Phosphorylation sites in mouse embryonic fibroblasts treated with guanine, adenine or the kinase inhibitor SP600125

Confluent, spontaneously immortalised mouse embryonic fibroblasts carrying a PER2::LUC circadian reporter were exposed for a day to 0.5 mM guanine, 0.5 mM adenine, 9 µM SP600125 or vehicle. Phosphopeptides were then enriched on Ti-IMAC beads and quantified without labels. The study proposes that the purine base guanine, and to a lesser degree adenine, directly inhibits c-Jun N-terminal kinases (JNKs). SP600125 was first described as a JNK inhibitor, but it also inhibits other kinases such as casein kinase 1 delta and Aurora kinases.

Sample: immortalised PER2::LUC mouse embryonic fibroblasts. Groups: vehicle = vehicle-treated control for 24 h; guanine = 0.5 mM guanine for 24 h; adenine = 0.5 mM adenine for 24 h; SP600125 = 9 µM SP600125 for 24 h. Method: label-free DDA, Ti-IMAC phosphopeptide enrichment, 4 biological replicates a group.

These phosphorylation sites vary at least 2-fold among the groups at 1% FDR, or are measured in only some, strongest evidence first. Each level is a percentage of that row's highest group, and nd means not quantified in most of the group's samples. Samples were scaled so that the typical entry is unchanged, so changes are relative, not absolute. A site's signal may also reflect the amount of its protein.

Thrap3 S681 – Thyroid hormone receptor-associated protein 3 [Q569Z6]: vehicle = 6, guanine = nd, adenine = nd, SP600125 = 100
Fnbp1l S488 – Formin-binding protein 1-like [Q8K012]: vehicle = 90, guanine = 100, adenine = 84, SP600125 = 12
H1-0 S92 – Histone H1.0 [P10922]: vehicle = 100, guanine = 51, adenine = 28, SP600125 = 19
Nfix S361 – Nuclear factor 1 X-type [P70257]: vehicle = 34, guanine = 36, adenine = 100, SP600125 = 24
Rab7a S72 – Ras-related protein Rab-7a [P51150]: vehicle = 45, guanine = 41, adenine = 100, SP600125 = 26
Epb41l2 S86 – Band 4.1-like protein 2 [O70318]: vehicle = 100, guanine = 64, adenine = 83, SP600125 = 32
Rnmt S100 – mRNA cap guanine-N(7) methyltransferase [Q9D0L8]: vehicle = 84, guanine = 100, adenine = 49, SP600125 = 25
Thrap3 S860 – Thyroid hormone receptor-associated protein 3 [Q569Z6]: vehicle = 100, guanine = 85, adenine = 43, SP600125 = 31
Mybbp1a S1318 – Myb-binding protein 1A [Q7TPV4]: vehicle = 61, guanine = 38, adenine = 100, SP600125 = 31
Fn1 S285 – Fibronectin [P11276]: vehicle = 100, guanine = 98, adenine = 34, SP600125 = 39
Q8C3W1 S176 – Uncharacterized protein C1orf198 homolog: vehicle = 100, guanine = 99, adenine = 77, SP600125 = 37
Tjp1 S125 – Tight junction protein 1 [P39447]: vehicle = 37, guanine = 49, adenine = 75, SP600125 = 100
Bag3 S274 – BAG family molecular chaperone regulator 3 [Q9JLV1]: vehicle = 84, guanine = 100, adenine = 44, SP600125 = 34
Ndrg1 S330 – Protein NDRG1 [Q62433]: vehicle = 100, guanine = 65, adenine = 63, SP600125 = 31
H1-2/H1-4/H1-5/… S104 – Histone H1.2 [P15864]: vehicle = 100, guanine = 33, adenine = 32, SP600125 = 40
Cdk17 S9 – Cyclin-dependent kinase 17 [Q8K0D0]: vehicle = 44, guanine = 33, adenine = 100, SP600125 = 42
Ahnak2 S2766 – AHNAK nucleoprotein 2 [A0A7N9VR94]: vehicle = 59, guanine = 50, adenine = 100, SP600125 = 38
Ppp1r12a S909 – Protein phosphatase 1 regulatory subunit 12A [Q9DBR7]: vehicle = 97, guanine = 83, adenine = 100, SP600125 = 46
Rbm14 S618 – RNA-binding protein 14 [Q8C2Q3]: vehicle = 75, guanine = 62, adenine = 100, SP600125 = 42
Pdap1 S60 – 28 kDa heat- and acid-stable phosphoprotein [Q3UHX2]: vehicle = 58, guanine = 44, adenine = 66, SP600125 = 100
Stxbp5 S783 – Syntaxin-binding protein 5 [Q8K400]: vehicle = 90, guanine = 100, adenine = 48, SP600125 = 46
Stxbp5 S786 – Syntaxin-binding protein 5 [Q8K400]: vehicle = 92, guanine = 100, adenine = 48, SP600125 = 46
Cdc42ep1 S207 – Cdc42 effector protein 1 [Q91W92]: vehicle = 80, guanine = 61, adenine = 100, SP600125 = 48
Dock7 S1422 – Dedicator of cytokinesis protein 7 [Q8R1A4]: vehicle = 89, guanine = 68, adenine = 100, SP600125 = 50

Linker histone sites H1.0 S92 and H1.2 S104 are highest in vehicle-treated cells and lower under all three treatments. Thrap3 S681 was not detected in guanine- or adenine-treated cells and peaks with SP600125. Several sites, including those on NDRG1 and the cap methyltransferase RNMT, are lowest with SP600125; fewer sites were quantified in that group overall, so weak signals there deserve some caution. The four replicates per group are separate culture dishes of immortalised cells, not separate animals.